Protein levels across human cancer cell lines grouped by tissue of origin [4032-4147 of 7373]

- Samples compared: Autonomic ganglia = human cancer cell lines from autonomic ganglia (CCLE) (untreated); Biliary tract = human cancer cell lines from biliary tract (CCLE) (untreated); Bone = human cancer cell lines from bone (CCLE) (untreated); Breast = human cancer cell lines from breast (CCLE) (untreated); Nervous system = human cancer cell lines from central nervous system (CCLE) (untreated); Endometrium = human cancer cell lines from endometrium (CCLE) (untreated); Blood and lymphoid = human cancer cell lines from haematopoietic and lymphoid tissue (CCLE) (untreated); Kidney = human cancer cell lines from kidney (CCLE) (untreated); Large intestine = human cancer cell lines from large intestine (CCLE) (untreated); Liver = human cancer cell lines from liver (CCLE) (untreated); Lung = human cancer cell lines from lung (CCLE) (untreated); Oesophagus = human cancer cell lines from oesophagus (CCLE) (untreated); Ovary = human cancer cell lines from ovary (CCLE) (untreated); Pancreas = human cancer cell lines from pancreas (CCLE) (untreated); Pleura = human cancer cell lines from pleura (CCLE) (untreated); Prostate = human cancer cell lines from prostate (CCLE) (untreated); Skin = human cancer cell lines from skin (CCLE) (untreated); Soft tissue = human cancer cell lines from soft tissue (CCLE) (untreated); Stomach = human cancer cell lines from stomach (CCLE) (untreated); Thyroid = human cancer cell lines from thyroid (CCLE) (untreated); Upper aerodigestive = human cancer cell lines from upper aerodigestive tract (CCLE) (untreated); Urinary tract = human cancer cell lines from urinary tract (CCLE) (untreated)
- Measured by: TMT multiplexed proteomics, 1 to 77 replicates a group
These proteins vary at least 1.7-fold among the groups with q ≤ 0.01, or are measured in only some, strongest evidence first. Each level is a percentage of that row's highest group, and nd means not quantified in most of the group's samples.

gene	accession	description	Autonomic ganglia	Biliary tract	Bone	Breast	Nervous system	Endometrium	Blood and lymphoid	Kidney	Large intestine	Liver	Lung	Oesophagus	Ovary	Pancreas	Pleura	Prostate	Skin	Soft tissue	Stomach	Thyroid	Upper aerodigestive	Urinary tract
ATF7IP	Q6VMQ6	Activating transcription factor 7-interacting protein 1	71	45	89	58	57	73	50	50	41	61	56	86	67	67	49	67	52	53	46	28	83	100
FUS	P35637	RNA-binding protein FUS	70	35	100	55	39	62	85	38	51	56	58	59	58	56	40	54	54	58	48	34	53	60
ZFYVE9	O95405	Zinc finger FYVE domain-containing protein 9	99	71	82	73	100	94	43	76	63	77	70	72	84	77	90	72	77	90	87	100	82	83
PTGR2	Q8N8N7	Prostaglandin reductase 2	45	39	38	46	24	38	57	41	48	39	47	35	34	36	25	100	36	31	40	38	29	21
WASF1	Q92558	Actin-binding protein WASF1	48	22	100	29	31	42	54	29	30	34	36	40	32	33	38	39	25	42	20	29	32	26
ARMC10	Q8N2F6	Armadillo repeat-containing protein 10	44	100	40	48	72	47	37	63	70	44	55	56	52	71	53	56	64	55	59	54	67	50
ZFYVE1	Q9HBF4	Zinc finger FYVE domain-containing protein 1	80	65	76	82	84	51	100	63	51	56	69	55	57	55	55	44	92	82	67	75	60	62
NUDC	Q9Y266	Nuclear migration protein nudC	99	36	87	57	60	72	100	67	59	59	70	64	56	49	89	61	74	70	55	67	43	53
CRACR2B	Q8N4Y2	EF-hand calcium-binding domain-containing protein 4A	nd	nd	nd	nd	nd	nd	nd	nd	100	nd	nd	23	nd	63	23	nd	nd	nd	nd	18	nd	30
IK	Q13123	Protein Red	100	51	82	65	54	77	94	52	69	63	67	82	62	70	40	71	62	61	69	44	84	72
GABPB1	Q06547	GA-binding protein subunit beta-1	38	36	60	48	39	55	100	38	58	46	49	46	52	45	35	41	44	48	51	39	42	68
CLNS1A	P54105	Methylosome subunit pICln	62	52	79	55	40	59	100	51	64	60	62	49	62	47	65	69	64	61	59	58	52	71
ITGA7	Q13683	Integrin alpha-7	66	60	65	nd	72	25	19	19	27	28	35	24	32	29	28	31	100	27	23	15	28	nd
CYP4F12	Q9HCS2	Cytochrome P450 4F12	nd	40	30	45	34	64	30	61	73	100	50	98	39	47	19	87	27	29	52	22	77	41
ARPC5	O15511	Actin-related protein 2/3 complex subunit 5	49	76	68	65	70	62	100	96	74	59	61	52	67	61	57	45	79	56	64	61	57	66
CCND3	P30281	G1/S-specific cyclin-D3	46	nd	25	nd	51	34	100	60	nd	nd	nd	nd	38	nd	nd	38	nd	65	nd	24	nd	nd
CPSF6	Q16630	Cleavage and polyadenylation specificity factor subunit 6	59	78	99	70	53	87	100	53	67	74	74	92	73	68	51	91	62	66	66	43	85	77
ZNF217	O75362	Zinc finger protein 217	64	70	66	81	47	71	95	42	58	67	56	77	69	77	33	67	55	87	83	49	65	100
RAB29	O14966	Ras-related protein Rab-7L1	56	100	30	43	56	42	25	52	30	44	34	37	44	45	49	57	60	34	48	42	53	45
ISYNA1	Q9NPH2	Inositol-3-phosphate synthase 1	29	14	100	34	11	48	22	13	15	19	23	16	26	22	42	29	30	26	13	33	16	33
PDE2A	O00408	cGMP-dependent 3',5'-cyclic phosphodiesterase	nd	nd	22	27	23	28	42	44	35	34	25	15	23	32	100	25	24	26	27	66	27	nd
TRIM72	Q6ZMU5	Tripartite motif-containing protein 72	10	16	18	nd	19	16	28	nd	18	nd	20	16	15	nd	13	nd	nd	100	15	nd	11	nd
MOB4	Q9Y3A3	MOB-like protein phocein	52	80	85	84	84	93	54	77	71	79	79	80	79	85	87	83	74	100	80	87	77	73
BANF1	O75531	Barrier-to-autointegration factor	93	48	74	68	52	73	90	56	60	66	65	73	75	70	45	73	48	44	62	55	100	74
ATF2	P15336	Cyclic AMP-dependent transcription factor ATF-2	71	58	73	52	39	70	100	54	58	71	59	49	58	65	36	64	41	65	47	31	76	58
SEPTIN4	O43236	Septin-4	nd	nd	100	42	45	35	30	46	30	38	37	35	34	43	27	45	46	56	42	42	32	35
DENND4C	Q5VZ89	DENN domain-containing protein 4C	33	59	44	55	57	56	58	100	68	51	51	46	50	51	62	65	52	49	63	58	42	62
TGOLN2	O43493	Trans-Golgi network integral membrane protein 2	50	70	64	58	96	60	39	80	58	66	64	45	60	80	100	56	71	70	51	61	38	79
BMPR2	Q13873	Bone morphogenetic protein receptor type-2	52	67	83	64	71	100	33	56	43	58	55	46	60	75	84	66	56	89	65	48	65	71
GPATCH2L	Q9NWQ4	G patch domain-containing protein 2-like	nd	nd	52	nd	nd	39	100	nd	nd	nd	49	nd	56	nd	59	nd	nd	38	40	40	45	37
MINK1	Q8N4C8	Misshapen-like kinase 1	43	61	51	54	77	60	50	75	68	59	57	69	67	61	94	55	68	66	75	100	74	67
ATG7	O95352	Ubiquitin-like modifier-activating enzyme ATG7	30	20	25	41	38	24	39	56	35	30	33	27	37	29	68	28	39	29	38	100	27	46
KAZN	Q674X7	Kazrin	52	49	47	43	30	100	24	64	46	39	29	44	74	27	29	34	40	36	42	24	68	25
PPP1R14B	Q96C90	Protein phosphatase 1 regulatory subunit 14B	83	nd	28	59	35	42	100	63	53	37	62	42	44	58	76	99	63	70	58	48	46	66
CBLL1	Q75N03	E3 ubiquitin-protein ligase Hakai	68	45	100	57	45	68	94	45	62	60	61	70	64	55	35	63	55	57	60	37	69	60
OSGEP	Q9NPF4	tRNA N6-adenosine threonylcarbamoyltransferase	52	67	59	72	50	61	100	55	71	57	72	51	69	53	77	55	68	61	64	90	43	53
KRAS	P01116	GTPase KRas	47	81	47	47	51	62	40	50	70	58	54	61	68	100	46	45	41	37	79	57	65	60
RBM14	Q96PK6	RNA-binding protein 14	82	53	100	70	47	92	89	57	69	74	71	83	72	72	53	80	61	60	69	41	93	84
DDB2	Q92466	DNA damage-binding protein 2	35	78	21	29	28	20	26	63	37	23	30	47	29	36	100	19	40	53	48	57	65	43
GTF2F2	P13984	General transcription factor IIF subunit 2	83	66	54	55	49	59	100	63	77	57	62	72	51	69	53	69	72	65	63	47	63	73
TNFAIP3	P21580	Tumor necrosis factor alpha-induced protein 3	63	nd	42	43	42	37	64	53	41	40	39	49	33	54	92	45	61	56	40	86	100	50
SLC25A22	Q9H936	Mitochondrial glutamate carrier 1	73	52	58	47	56	55	36	46	58	63	57	50	51	67	100	59	53	62	55	53	66	55
SMARCC2	Q8TAQ2	SWI/SNF complex subunit SMARCC2	68	62	100	54	52	53	64	41	52	52	60	64	55	54	38	71	45	41	44	40	58	62
BLVRB	P30043	Flavin reductase (NADPH)	47	43	38	80	57	44	100	68	55	44	52	42	45	49	58	69	44	43	64	42	30	37
MTCL1	Q9Y4B5	Microtubule cross-linking factor 1	36	36	22	32	50	32	28	100	33	31	35	42	35	36	67	47	28	38	48	56	36	46
ESCO2	Q56NI9	N-acetyltransferase ESCO2	91	34	77	56	53	68	100	40	71	71	65	72	59	71	24	68	59	67	59	38	81	68
PRR14L	Q5THK1	Protein PRR14L	72	41	72	62	40	100	57	52	50	56	52	68	51	48	32	47	56	52	49	26	65	67
HDAC6	Q9UBN7	Protein deacetylase HDAC6	51	nd	48	71	64	48	97	67	75	70	58	49	57	59	54	47	55	64	63	100	42	42
HNRNPA3	P51991	Heterogeneous nuclear ribonucleoprotein A3	100	49	98	59	46	72	88	46	61	68	65	69	62	70	47	68	56	69	53	42	67	77
XPOT	O43592	Exportin-T	38	45	56	59	54	37	83	78	51	60	55	50	48	47	100	50	55	55	74	79	36	53
PANX1	Q96RD7	Pannexin-1	38	44	68	58	72	53	29	58	49	58	54	58	51	60	100	35	55	61	53	74	86	91
WDR37	Q9Y2I8	WD repeat-containing protein 37	100	89	51	66	43	54	83	61	61	48	53	51	54	55	41	80	56	43	46	57	44	50
EPHX4	Q8IUS5	Epoxide hydrolase 4	nd	22	nd	34	nd	nd	nd	29	68	34	nd	nd	100	nd	nd	nd	44	nd	nd	24	36	33
XAF1	Q6GPH4	XIAP-associated factor 1	nd	nd	17	53	nd	nd	nd	nd	nd	nd	16	nd	15	nd	nd	nd	nd	10	29	nd	100	nd
CORO1B	Q9BR76	Coronin-1B	92	51	93	94	99	77	49	71	87	71	72	81	79	89	81	100	64	64	88	82	87	74
PALS2	Q9NZW5	Protein PALS2	61	100	65	28	54	41	32	55	31	64	47	51	43	43	40	54	42	30	37	30	42	38
MAGI1	Q96QZ7	Membrane-associated guanylate kinase, WW and PDZ domain-containing protein 1	98	71	83	65	56	97	48	32	89	96	65	60	91	77	55	100	40	56	80	42	44	77
TCEAL5	Q5H9L2	Transcription elongation factor A protein-like 5	55	18	43	65	76	57	25	41	20	21	42	16	40	59	41	80	60	44	26	71	28	100
ALOX5	P09917	Polyunsaturated fatty acid 5-lipoxygenase	26	51	32	42	26	32	49	41	45	32	31	36	28	100	30	24	nd	20	39	32	38	60
ACAD11	Q709F0	Acyl-CoA dehydrogenase family member 11	nd	90	30	40	56	54	33	69	49	64	56	41	61	62	48	57	48	100	42	66	59	50
EHF	Q9NZC4	ETS homologous factor	41	nd	nd	53	nd	nd	nd	nd	71	nd	31	nd	33	100	25	nd	nd	nd	nd	17	79	58
MICB	Q29980	MHC class I polypeptide-related sequence B	nd	nd	50	48	nd	nd	nd	27	33	nd	34	nd	58	nd	28	20	36	22	40	nd	100	nd
TMEM41B	Q5BJD5	Transmembrane protein 41B	nd	76	71	67	70	100	43	76	66	100	76	74	85	83	73	93	62	79	63	83	84	97
NCK2	O43639	Cytoplasmic protein NCK2	78	42	48	56	56	71	84	70	65	59	55	53	60	52	63	53	100	69	70	57	54	56
MZT2A	Q6P582	Mitotic-spindle organizing protein 2A	86	40	79	66	60	67	100	81	84	70	58	71	58	79	61	78	77	74	61	79	64	71
NFRKB	Q6P4R8	Nuclear factor related to kappa-B-binding protein	63	52	93	77	56	100	93	61	82	85	77	100	76	86	54	88	70	83	78	44	95	87
ENO2	P09104	Gamma-enolase	89	44	56	32	54	34	68	100	44	34	44	30	34	30	49	83	84	26	75	56	30	66
E2F4	Q16254	Transcription factor E2F4	69	46	47	56	51	66	100	59	89	54	62	64	65	66	80	48	59	71	66	48	68	60
FAM83A	Q86UY5	Protein FAM83A	nd	nd	nd	nd	nd	nd	nd	nd	nd	nd	nd	27	nd	nd	nd	nd	nd	nd	16	nd	100	nd
SLC16A6	O15403	Monocarboxylate transporter 7	28	nd	nd	nd	nd	nd	nd	nd	nd	nd	nd	nd	nd	nd	nd	23	nd	nd	nd	100	nd	nd
OXA1L	Q15070	Mitochondrial inner membrane protein OXA1L	58	92	56	62	63	71	42	50	67	74	70	64	72	82	80	62	61	70	63	100	84	64
SECISBP2	Q96T21	Selenocysteine insertion sequence-binding protein 2	86	nd	65	62	42	44	100	52	79	54	54	52	45	50	50	67	58	44	50	43	45	53
GCLC	P48506	Glutamate--cysteine ligase catalytic subunit	48	82	47	64	52	48	85	100	85	69	78	93	41	60	54	67	44	32	65	46	64	39
ALDH1A2	O94788	Retinal dehydrogenase 2	26	49	27	31	47	41	21	48	50	100	41	34	36	56	61	38	31	41	37	35	41	34
MTMR6	Q9Y217	Phosphatidylinositol-3,5-bisphosphate 3-phosphatase MTMR6	69	41	49	63	75	53	66	100	61	47	56	43	55	47	69	65	78	68	70	78	36	58
NPTXR	O95502	Neuronal pentraxin receptor	18	92	100	nd	45	46	15	nd	21	40	34	33	31	30	36	74	nd	21	18	26	28	72
COPB2	P35606	Coatomer subunit beta'	36	50	37	61	58	42	52	83	57	54	50	40	58	51	76	52	55	64	56	100	41	43
CPVL	Q9H3G5	Probable serine carboxypeptidase CPVL	56	10	100	16	27	18	16	14	18	44	16	22	37	26	18	12	41	14	49	16	36	32
NMRAL1	Q9HBL8	NmrA-like family domain-containing protein 1	31	48	79	92	45	64	100	79	93	55	74	54	55	57	84	79	65	69	55	36	47	51
TRNAU1AP	Q9NX07	tRNA selenocysteine 1-associated protein 1	58	51	86	70	60	71	100	59	76	64	71	70	79	67	63	70	63	80	66	46	58	68
PFDN1	O60925	Prefoldin subunit 1	76	44	59	60	51	48	100	69	60	48	58	44	57	52	49	55	56	52	53	79	43	66
CHST3	Q7LGC8	Carbohydrate sulfotransferase 3	nd	nd	42	nd	77	60	22	100	nd	nd	47	56	59	45	29	nd	nd	62	26	nd	45	nd
MAGT1	Q9H0U3	Dolichyl-diphosphooligosaccharide--protein glycosyltransferase subunit MAGT1	31	85	49	75	92	69	46	64	70	76	60	59	81	66	59	57	67	78	66	100	61	69
CTBP2	P56545	C-terminal-binding protein 2	87	75	85	74	61	98	52	71	76	66	74	71	99	85	93	75	65	100	75	73	72	85
LRP1B	Q9NZR2	Low-density lipoprotein receptor-related protein 1B	nd	nd	nd	50	nd	nd	nd	49	43	100	nd	nd	48	36	nd	56	50	nd	nd	98	41	nd
GLRX5	Q86SX6	Glutaredoxin-related protein 5, mitochondrial	58	92	89	74	40	68	98	29	70	54	82	88	72	74	40	100	66	63	72	56	90	100
CRLF1	O75462	Cytokine receptor-like factor 1	13	11	100	nd	nd	nd	nd	nd	nd	nd	nd	nd	nd	nd	19	nd	nd	nd	nd	nd	nd	nd
RNF139	Q8WU17	E3 ubiquitin-protein ligase RNF139	nd	34	31	36	28	23	17	26	23	25	26	28	36	28	100	nd	20	23	47	27	36	27
ARHGAP35	Q9NRY4	Rho GTPase-activating protein 35	39	52	45	59	63	46	51	100	47	58	45	44	43	41	61	43	46	57	50	82	32	43
KMT2D	O14686	Histone-lysine N-methyltransferase 2D	69	60	100	55	44	45	72	43	58	61	55	63	60	54	47	67	55	63	51	35	62	70
CTAGE15	A4D2H0	cTAGE family member 15	49	100	59	81	58	79	59	60	65	92	71	91	50	78	52	92	47	56	70	68	77	67
HDHD3	Q9BSH5	Haloacid dehalogenase-like hydrolase domain-containing protein 3	64	72	45	74	37	65	60	52	100	68	52	67	56	70	36	64	41	35	68	39	63	40
APOL6	Q9BWW8	Apolipoprotein L6	nd	nd	nd	nd	nd	nd	nd	nd	nd	nd	nd	nd	nd	nd	nd	22	nd	10	37	100	nd	nd
APEX1	P27695	DNA repair nuclease/redox regulator APEX1	59	87	65	76	47	57	100	50	82	94	73	53	67	60	73	63	64	74	81	89	51	56
TAF9	Q16594	Transcription initiation factor TFIID subunit 9	100	57	78	63	55	80	90	49	75	80	66	80	71	82	47	93	62	69	70	36	73	69
TJAP1	Q5JTD0	Tight junction-associated protein 1	54	35	53	71	54	58	100	66	65	64	69	77	61	75	60	86	64	65	98	70	72	87
GNPAT	O15228	Dihydroxyacetone phosphate acyltransferase	50	100	37	44	57	43	33	45	58	65	46	43	60	50	56	28	44	58	60	56	48	36
KEAP1	Q14145	Kelch-like ECH-associated protein 1	33	50	44	76	45	52	99	54	71	61	57	68	58	60	100	37	42	73	74	54	84	48
ZXDC	Q2QGD7	Zinc finger protein ZXDC	nd	53	100	64	43	71	77	30	63	53	55	62	58	60	40	84	nd	62	63	22	53	57
ACTR2	P61160	Actin-related protein 2	56	84	41	75	74	55	96	93	82	63	62	59	72	70	100	51	76	81	74	89	72	66
SLC25A11	Q02978	Mitochondrial 2-oxoglutarate/malate carrier protein	42	87	52	68	88	64	52	53	69	78	74	67	76	61	75	76	87	68	64	100	82	60
SLC18B1	Q6NT16	MFS-type transporter SLC18B1	nd	nd	24	nd	nd	nd	nd	nd	nd	nd	nd	59	41	nd	28	nd	nd	55	nd	34	100	nd
ANKS4B	Q8N8V4	Ankyrin repeat and SAM domain-containing protein 4B	14	nd	nd	nd	nd	nd	nd	nd	100	nd	nd	nd	nd	nd	22	nd	nd	nd	nd	nd	nd	nd
LARP1	Q6PKG0	La-related protein 1	53	51	58	59	61	40	74	66	63	53	56	57	61	53	100	39	61	62	71	88	49	51
TM7SF3	Q9NS93	Transmembrane 7 superfamily member 3	25	100	18	28	35	28	28	43	28	24	27	25	27	41	67	19	40	29	42	14	29	34
THUMPD2	Q9BTF0	U6 snRNA (guanine-N(2))-methyltransferase THUMPD2	62	nd	50	48	35	58	100	66	66	51	59	59	73	64	48	54	51	59	77	nd	36	59
A6NL28	A6NL28		65	76	54	77	62	45	100	93	68	65	59	50	79	63	42	53	65	44	75	61	59	71
USP15	Q9Y4E8	Ubiquitin carboxyl-terminal hydrolase 15	57	50	69	60	59	55	100	70	62	52	72	65	63	50	82	55	67	72	70	62	56	59
RPS6KA2	Q15349	Ribosomal protein S6 kinase alpha-2	34	57	36	56	52	44	76	66	78	57	52	42	52	48	100	49	60	47	73	88	49	42
CMPK2	Q5EBM0	UMP-CMP kinase 2, mitochondrial	85	24	27	25	25	21	63	22	33	22	26	26	20	39	23	42	34	19	30	17	55	100
CD14	P08571	Monocyte differentiation antigen CD14	nd	21	nd	30	12	13	13	20	17	32	21	17	19	35	nd	11	nd	nd	14	100	84	38
PRPF19	Q9UMS4	Pre-mRNA-processing factor 19	86	76	92	68	63	100	60	52	55	80	77	97	73	74	57	69	57	72	57	72	99	79
DDX5	P17844	Probable ATP-dependent RNA helicase DDX5	100	48	82	62	53	80	63	39	51	57	64	68	60	63	57	63	60	82	51	43	69	73
GAA	P10253	Lysosomal alpha-glucosidase	89	100	43	53	55	48	27	33	35	41	44	33	46	38	62	69	34	84	28	36	34	21
RASA1	E9PGC0	Ras GTPase-activating protein 1	29	100	22	31	37	21	31	54	38	22	32	27	26	35	51	21	30	27	34	87	25	32
LRIG2	O94898	Leucine-rich repeats and immunoglobulin-like domains protein 2	46	48	79	48	50	57	38	32	44	35	38	37	58	44	28	64	37	100	42	42	47	60